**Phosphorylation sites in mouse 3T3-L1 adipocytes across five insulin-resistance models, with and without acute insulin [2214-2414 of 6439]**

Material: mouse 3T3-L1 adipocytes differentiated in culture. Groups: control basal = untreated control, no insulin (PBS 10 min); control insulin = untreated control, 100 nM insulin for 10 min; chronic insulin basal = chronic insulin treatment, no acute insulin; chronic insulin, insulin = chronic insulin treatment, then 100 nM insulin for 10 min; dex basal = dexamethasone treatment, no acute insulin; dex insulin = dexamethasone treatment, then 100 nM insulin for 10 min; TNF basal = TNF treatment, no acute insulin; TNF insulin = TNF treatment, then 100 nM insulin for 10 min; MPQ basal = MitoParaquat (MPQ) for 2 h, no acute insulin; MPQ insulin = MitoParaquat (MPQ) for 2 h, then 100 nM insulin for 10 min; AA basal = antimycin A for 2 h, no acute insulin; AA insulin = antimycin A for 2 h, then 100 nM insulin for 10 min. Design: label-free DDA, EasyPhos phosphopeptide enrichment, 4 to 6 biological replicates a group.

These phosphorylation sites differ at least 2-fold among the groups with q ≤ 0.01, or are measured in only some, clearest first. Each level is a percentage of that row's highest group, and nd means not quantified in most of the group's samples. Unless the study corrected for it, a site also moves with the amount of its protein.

gene	residue	accession	control basal	control insulin	chronic insulin basal	chronic insulin, insulin	dex basal	dex insulin	TNF basal	TNF insulin	MPQ basal	MPQ insulin	AA basal	AA insulin
Esyt2	S685	Q3TZZ7	56	41	26	16	100	67	35	35	47	30	54	42
Bnip3	S85	O55003	50	38	81	71	100	80	46	35	60	58	59	45
Hycc2	S430	Q8C729	36	41	nd	18	93	100	29	30	28	35	19	27
Nde1	S282	Q9CZA6	nd	17	nd	nd	nd	nd	100	82	nd	16	nd	nd
Pds5a	T1191	Q6A026	12	100	4	nd	7	33	nd	50	8	92	12	59
Prkag2	S135	Q91WG5	nd	100	nd	32	nd	84	nd	44	nd	90	nd	56
Rmdn3	S81	Q3UJU9	33	32	27	36	72	74	100	nd	33	36	38	40
Pkp2	S102	Q9CQ73	34	39	58	100	47	72	38	38	32	31	20	23
Ap3d1	T758	O54774	36	100	38	28	41	84	25	51	30	66	28	55
Wasf2	S307	Q8BH43	11	81	32	79	14	64	33	82	15	100	25	61
Igf1r	Y1167	Q60751	nd	70	nd	36	nd	100	nd	38	nd	79	nd	76
Cavin2	S51	Q63918	39	31	25	21	100	78	31	23	44	43	50	43
Mast4	S1368	Q811L6	95	39	67	39	100	48	84	53	90	35	61	37
Tbc1d22a	S152	Q8R5A6	41	57	31	nd	71	83	10	nd	nd	37	46	100
Fbxo31	T28	Q3TQF0	32	22	35	18	nd	100	nd	24	27	21	14	31
Kif21a	S857	Q9QXL2	24	100	17	16	15	47	13	69	11	51	21	76
Slc2a4	S10	P14142	100	74	29	26	77	66	51	56	91	62	78	82
Hivep3	S2324	A2A884	35	29	34	nd	nd	nd	100	80	45	35	39	31
Fnbp1	S358	Q80TY0	43	86	44	78	39	100	57	99	53	96	39	71
Lemd2	S509	Q6DVA0	40	22	100	91	71	35	88	49	58	34	76	47
Chchd6	S164	Q91VN4	29	34	23	22	92	100	48	37	39	40	37	36
Mical3	S1307	Q8CJ19	44	52	23	29	47	63	69	100	33	59	30	32
Rnf7	S15	Q9WTZ1	nd	100	nd	nd	nd	81	nd	9	nd	34	nd	20
Phldb2	S359	Q8K1N2	54	73	57	55	23	26	83	100	53	63	55	58
Fcho2	S403	Q3UQN2	49	46	48	45	69	72	45	42	48	44	100	93
Rbfox2	Y68	Q8BP71	nd	69	15	40	17	nd	11	94	nd	57	9	100
Tsc2	S939	Q61037	24	100	27	56	nd	51	nd	94	nd	92	nd	93
Cep350	S1256	E9Q309	11	65	13	nd	13	100	nd	57	9	99	15	55
Hnrnpm	S617	Q9D0E1	100	81	86	74	81	73	54	59	66	54	32	31
Map1a	T1633	Q9QYR6	8	28	nd	100	19	10	16	31	nd	35	nd	23
Nt5c2	S511	Q3V1L4	55	100	nd	35	68	94	24	60	53	86	34	65
Pfkfb3	T492	A7UAK5	6	nd	nd	2	nd	100	nd	13	8	nd	1	29
Lrrc8d	S251	Q8BGR2	nd	70	7	nd	nd	29	3	82	nd	100	nd	39
Ahnak	S116	E9Q616	39	40	78	100	37	40	69	70	39	48	33	34
Borcs7	S45	Q9CRC6	nd	13	13	14	nd	nd	14	12	16	18	nd	100
Add3	S42	Q9QYB5	73	100	54	60	16	44	53	97	73	94	52	79
Rgs3	S812	Q9DC04	29	30	23	34	100	91	45	38	28	23	22	22
Son	S2047 and/or S2049	Q9QX47	52	41	37	20	100	80	38	25	52	33	49	55
Cavin2	S24	Q63918	16	79	37	46	23	56	17	24	23	100	15	31
Lmna	S637	P48678	59	75	31	30	54	68	78	100	63	93	77	90
Igf1r	Y1168	Q60751	20	86	19	nd	nd	100	18	49	11	63	8	52
Depdc5	S579	P61460	47	100	20	41	20	53	25	58	37	67	26	57
Map1a	T2031	Q9QYR6	53	60	87	100	16	22	81	78	32	66	41	36
Slc12a2	S74	P55012	nd	nd	22	nd	98	16	8	nd	nd	nd	100	nd
Znf503	S107	Q7TMA2	25	63	20	38	45	100	nd	68	nd	91	27	63
Arid5b	S1032	Q8BM75	58	51	64	66	84	81	100	86	55	54	46	41
Carmil1	S972	Q6EDY6	29	45	20	32	84	100	67	98	23	25	20	30
Tcf7l1	S70	Q9Z1J1	nd	nd	nd	100	3	nd	nd	nd	nd	nd	nd	nd
Map1a	S1008	Q9QYR6	23	94	33	100	23	47	37	80	13	78	27	67
Fosl1	S16	P48755	nd	8	54	66	nd	8	54	100	nd	5	nd	19
Tpm4	S170	Q6IRU2	28	18	30	28	17	15	94	100	23	19	20	18
Pcm1	S644	Q9R0L6	54	51	79	100	35	29	80	80	55	53	46	44
Rps6ka4	S343	Q9Z2B9	15	68	nd	44	13	87	nd	23	11	100	9	42
Phrf1	S1041	A6H619	50	41	20	3	100	27	37	5	34	50	36	52
Tsc22d4	S165	Q9EQN3	49	35	54	78	100	44	44	40	60	56	43	37
Ints3	S1033	Q7TPD0	4	46	nd	14	13	31	nd	100	7	61	15	46
Add3	T12	Q9QYB5	nd	80	nd	9	nd	87	12	63	14	100	nd	86
Pip4k2b	S326	Q80XI4	nd	100	nd	nd	nd	37	nd	nd	nd	46	8	nd
Kmt2d	T2197	Q6PDK2	22	70	nd	39	38	100	17	49	23	67	24	71
Ccdc6	S237	D3YZP9	52	89	65	79	38	60	67	92	55	100	58	82
Map4	S517	P27546	54	42	88	100	47	38	94	81	55	55	58	53
Kif20b	T1696	Q80WE4	6	nd	nd	nd	nd	nd	nd	100	2	nd	nd	nd
Peg10	S390	Q7TN75	33	32	100	95	20	26	29	37	26	29	22	20
Grb10	T90	Q60760	10	100	6	49	nd	50	nd	47	6	32	nd	17
Serbp1	S329	Q9CY58	40	26	53	53	100	91	29	28	30	29	37	30
Mtmr14	S528	Q8VEL2	nd	62	nd	nd	nd	100	nd	46	nd	52	nd	24
Gys1	S711	Q9Z1E4	100	31	45	nd	76	31	30	18	88	25	42	27
Trak1	S532	Q6PD31	58	47	100	99	52	50	46	26	62	64	67	60
Mdh2	S51	P08249	52	53	56	50	94	100	31	33	48	43	48	43
Cic	T2300	Q924A2	23	29	17	54	19	91	19	35	17	100	33	63
Ankrd17	S2063	Q99NH0	49	48	51	53	43	39	100	84	51	48	52	43
Eif4b	S424	Q8BGD9	10	62	28	77	28	100	17	94	17	70	11	50
Kbtbd11	S320	Q8BNW9	80	45	83	35	nd	nd	54	5	100	42	71	51
Camkk2	S495	Q8C078	46	50	55	55	100	98	90	77	52	51	47	43
Tom1	S472	O88746	90	61	80	87	46	36	100	73	92	80	82	58
Fkbp15	S319	Q6P9Q6	100	22	53	46	47	17	84	33	60	27	76	27
Son	S256	Q9QX47	57	68	58	67	89	100	68	67	51	65	34	45
Dlc1	S510	Q9R0Z9	35	81	41	57	31	100	24	45	nd	66	35	55
Pak2	T154	Q8CIN4	24	43	43	44	21	71	35	100	14	18	53	42
Vcan	S1324	Q62059	8	23	100	80	16	15	59	55	18	24	9	23
Fn1	S2475	P11276	48	54	58	53	20	16	76	100	54	50	64	55
Nfib	S333	P97863	56	100	40	48	31	48	51	76	51	80	48	68
Mprip	S617	P97434	47	100	54	52	34	74	70	88	29	83	28	57
Smcr8	S491	Q3UMB5	58	69	22	15	72	69	23	66	59	57	73	100
Rab11fip5	S307	Q8R361	54	43	89	79	53	41	100	73	60	46	75	60
Dgat1	S17	Q9Z2A7	72	94	26	27	76	90	38	75	59	70	81	100
Tank	T293	P70347	nd	91	nd	43	nd	77	48	82	29	100	37	73
Sgta	S303	Q8BJU0	19	50	17	32	66	100	22	39	21	59	28	36
Ankrd17	S2040	Q99NH0	100	22	90	20	25	11	71	25	67	13	44	8
Camlg	S146	P49070	96	79	nd	19	57	38	63	95	67	92	92	100
Afap1l2	S344	Q5DTU0	67	72	68	50	43	37	100	98	64	65	51	54
Tnks1bp1	S539	P58871	52	67	82	90	34	38	93	100	49	67	57	57
Mavs	S186	Q8VCF0	37	88	30	40	52	88	30	55	36	100	30	54
Ahnak	S5508	E9Q616	79	26	89	78	74	26	65	37	100	42	81	31
Cpeb4	S252 and/or S255	Q7TN98	29	50	33	52	58	100	19	26	23	39	17	21
Pgam1	Y92	Q9DBJ1	72	77	100	94	67	64	43	36	69	66	71	69
Srrm2	S1982	Q8BTI8	64	46	44	27	100	70	35	26	59	52	60	58
Sec31a	S351	Q3UPL0	30	71	28	44	31	55	14	18	39	59	98	100
Ero1a	S106	Q8R180	97	100	96	97	32	30	91	88	84	83	89	84
Znrf2	S141 and/or S147	Q71FD5	36	53	23	24	96	100	40	60	36	62	48	34
Glcci1	S293	Q8K3I9	71	60	100	92	39	32	66	58	78	76	83	75
Basp1	S173	Q91XV3	28	27	53	40	30	10	100	50	34	27	36	30
Camkk2	S511	Q8C078	43	55	46	39	96	100	62	65	42	53	61	68
Tmcc1	S134	Q69ZZ6	69	32	73	85	52	31	100	51	83	54	81	45
Ralgapa2	S765	A3KGS3	62	97	33	40	40	58	34	56	53	84	84	100
Irs1	S310	P35569	8	50	nd	16	nd	28	4	47	7	100	nd	40
Rbm33	S357	Q9CXK9	43	60	32	36	62	100	22	44	46	79	46	61
Spdl1	S552	Q923A2	22	48	49	28	12	29	nd	100	4	36	6	35
Tmf1	S359	B9EKI3	nd	nd	12	22	7	nd	nd	54	nd	100	6	nd
Arhgdia	S34	Q99PT1	55	44	59	39	100	66	59	50	65	45	100	84
Prkar1a	S77	Q9DBC7	52	57	100	91	64	65	40	39	51	48	55	49
Mef2a	S253	Q60929	50	50	53	48	100	86	54	46	49	50	45	44
Arhgap29	S1039	Q8CGF1	12	nd	14	nd	9	nd	16	nd	15	nd	12	100
Tnk2	T584	O54967	67	87	38	22	13	13	45	48	100	82	75	83
Crtc2	S466	Q3U182	23	100	21	70	7	75	36	85	30	69	20	55
Trak1	S199	Q6PD31	31	32	38	27	100	72	26	23	36	28	86	99
Sash1	S711	P59808	17	20	10	11	32	34	74	100	11	25	nd	7
Dlc1	S159	Q9R0Z9	40	46	45	51	88	100	66	63	35	43	29	33
Anks6	S732	Q6GQX6	73	62	100	92	nd	nd	56	46	78	60	76	64
Tns2	S1000	Q8CGB6	nd	94	nd	nd	nd	100	nd	64	nd	73	nd	33
Cdk1/Cdk2/Cdk3	Y19	P11440	42	19	18	23	nd	6	nd	100	19	20	nd	8
Triobp	S908	Q99KW3	27	27	71	100	23	24	30	32	29	27	30	28
Gigyf1	S864	Q99MR1	38	46	nd	24	nd	100	36	43	31	35	91	nd
Plpp6	S24	Q9D4F2	66	98	31	66	7	32	12	42	40	100	34	69
Alkbh5	S385	Q3TSG4	52	56	84	100	68	74	50	44	47	51	46	46
Brd9	S45	Q3UQU0	8	21	39	11	100	88	41	48	38	32	45	60
Synm	S655	Q70IV5	nd	nd	nd	nd	100	96	33	29	nd	17	nd	nd
Dync1li1	S405	Q8R1Q8	83	46	82	100	35	41	89	63	74	52	58	39
Epn2	Y181	Q8CHU3	nd	nd	nd	8	100	13	nd	5	nd	nd	nd	nd
Antxr1	S360	Q9CZ52	47	41	32	33	42	33	84	100	51	39	48	54
Pdha1	T231	P35486	12	15	nd	nd	64	100	28	24	13	11	19	9
Ccnt2	S596	Q7TQK0	56	69	40	41	80	100	38	38	59	67	42	53
Cep170b	S340	Q80U49	59	30	36	23	100	56	71	35	63	35	55	30
Dab2ip	S978	Q3UHC7	93	72	74	79	49	39	100	80	89	75	98	78
Ripk1	S25	Q60855	nd	nd	nd	nd	nd	nd	82	100	nd	11	nd	nd
Rps6kb2	S417	Q9Z1M4	31	86	61	31	50	100	63	49	57	76	6	44
Tns2	Y456	Q8CGB6	51	85	22	21	91	100	19	44	46	43	68	55
Vgll4	S88	Q80V24	36	61	36	44	29	48	33	47	48	100	20	48
Phldb1	S445	Q6PDH0	70	54	42	48	88	100	69	57	67	69	64	65
Pitpnm2	S880	Q6ZPQ6	74	100	40	30	26	25	43	55	71	66	69	84
Phrf1	S1379	A6H619	38	35	33	24	100	67	45	33	46	38	45	46
Ulk1	S477 and/or S479	O70405	27	85	32	82	94	100	25	62	31	78	30	66
Mylk	T1796	Q6PDN3	16	76	29	37	59	96	25	65	18	90	8	100
Zc3h13	S1090	E9Q784	63	21	53	41	80	38	49	29	65	26	100	49
Ahnak	S4590	E9Q616	86	69	57	63	22	nd	97	80	81	74	100	95
Zfp36l2	S416	P23949	34	29	88	100	43	41	52	48	33	32	31	30
Proser2	S220	Q8C5R2	23	81	14	15	20	100	23	46	29	97	9	70
Phf2	S651	Q9WTU0	44	93	19	24	35	100	32	67	36	81	28	60
Oxr1	S202	Q4KMM3	nd	100	17	16	nd	86	18	45	nd	95	16	57
Srpk2	S490	O54781	40	100	35	30	30	63	13	12	38	88	39	77
Tent4b	S50	Q68ED3	11	47	12	24	10	100	4	41	10	33	9	38
Fosl2	S19	P47930	15	nd	100	92	56	37	96	80	31	20	23	nd
Tnks1bp1	T533	P58871	52	68	82	90	34	38	91	100	49	67	57	57
Grem1	S77	O70326	nd	nd	29	nd	nd	nd	100	93	8	9	9	nd
Plekhg3	S502	Q4VAC9	73	51	68	25	100	52	58	47	62	48	90	85
Slc16a1	T462	P53986	100	92	99	92	40	40	58	69	95	81	96	94
Srrm1	S810 and/or S822	Q52KI8	52	39	41	30	100	55	25	14	69	33	64	69
Safb	S623	D3YXK2	44	35	32	32	100	79	44	34	44	38	45	42
Tjp2	S107	Q9Z0U1	55	58	100	88	43	42	81	77	55	60	59	56
Fchsd2	S646	Q3USJ8	63	100	55	62	32	54	65	67	52	89	44	73
Palld	S1141 and/or S1143 and/or S1146	Q9ET54	56	65	100	71	23	20	99	75	49	44	57	49
Cep170	S443	Q6A065	53	53	100	89	93	57	41	34	54	39	39	32
Slc38a2	Y20	Q8CFE6	39	19	89	100	6	32	20	47	30	32	16	15
Napepld	S27	Q8BH82	67	76	44	28	100	93	38	53	65	68	45	68
Grem2	S55	O88273	17	nd	nd	22	nd	10	88	100	13	7	nd	6
Synm	S593	Q70IV5	nd	nd	nd	nd	100	nd	38	39	nd	20	12	nd
Utp14b	S554	Q6EJB6	38	24	67	100	19	9	23	nd	34	nd	36	nd
Caskin2	S912	Q8VHK1	nd	57	nd	nd	8	100	nd	53	nd	64	6	35
Arhgef18	S1384	Q6P9R4	7	83	nd	45	16	60	35	63	nd	100	nd	17
Srrm2	T1926	Q8BTI8	45	34	19	12	100	48	nd	12	54	7	49	39
Ddah1	S33	Q9CWS0	58	72	93	100	36	46	81	76	54	62	56	53
Cpsf7	S211	Q8BTV2	45	88	32	38	60	100	24	27	33	72	46	68
Prkar1a	S83	Q9DBC7	64	62	100	98	48	49	52	49	68	62	65	67
Atg2a	S1246	Q6P4T0	nd	99	32	61	nd	100	nd	75	nd	66	23	53
Trarg1	S74	Q8C838	71	54	94	88	43	32	42	26	100	69	84	69
Bcl2l13	S35	P59017	48	54	36	46	84	100	28	33	44	50	39	38
Cep170	S1102	Q6A065	74	39	100	85	62	45	86	53	89	50	80	56
Bcas3	S871	Q8CCN5	41	100	21	44	56	96	30	74	41	95	36	64
Scrib	T955	Q80U72	nd	100	nd	9	nd	50	nd	21	nd	8	nd	35
Kbtbd11	S316	Q8BNW9	79	30	73	25	nd	nd	31	6	100	34	72	32
Map4k4	S649	P97820	41	41	100	62	nd	9	30	31	56	35	67	36
Atg16l1	S269	Q8C0J2	100	50	40	17	94	46	76	62	73	47	44	34
Etv6	S205	P97360	43	44	76	76	78	77	100	92	48	48	49	45
Palm	S108	Q9Z0P4	67	38	100	99	26	nd	50	35	85	54	69	58
Syne2	T4195	Q6ZWQ0	21	nd	24	17	8	nd	11	100	24	6	13	nd
Mindy2	S21	Q6PDI6	64	57	100	100	40	38	56	45	59	59	61	59
Chchd3	Y53	Q9CRB9	85	38	nd	8	100	26	nd	51	25	45	37	22
Maf1	T64	Q9D0U6	nd	100	17	50	nd	nd	6	51	nd	92	5	41
Irs2	S309	P81122	nd	nd	nd	nd	nd	100	nd	2	nd	15	nd	nd
Edc3	S131	Q8K2D3	45	72	65	100	46	78	49	66	38	74	40	46
Klf15	S237	Q9EPW2	nd	24	nd	nd	73	100	nd	6	16	28	7	10
Sec16a	S1242	E9QAT4	46	35	42	26	100	72	37	32	46	53	60	48
Afap1	S549	Q80YS6	62	94	82	81	33	51	70	91	64	100	70	95
Map1a	T1003	Q9QYR6	37	42	65	100	20	19	57	74	30	46	42	48
Ncbp1	T21	Q3UYV9	22	100	11	66	40	77	29	55	23	76	32	77
Tbx2	S652 and/or S656	Q60707	80	54	100	89	57	43	56	39	71	61	72	60
Lmo7	S1609	E9PYF4	18	28	19	20	100	68	11	20	21	17	25	8
Glt8d2	S43	Q640P4	90	75	58	56	50	25	100	95	90	62	89	65
Adnp	S708	Q9Z103	42	100	42	47	19	70	45	84	42	90	32	75
Tead3	S148	P70210	45	100	36	32	46	91	31	66	39	80	23	60
Esyt2	S679	Q3TZZ7	62	33	24	22	100	94	34	16	51	40	53	48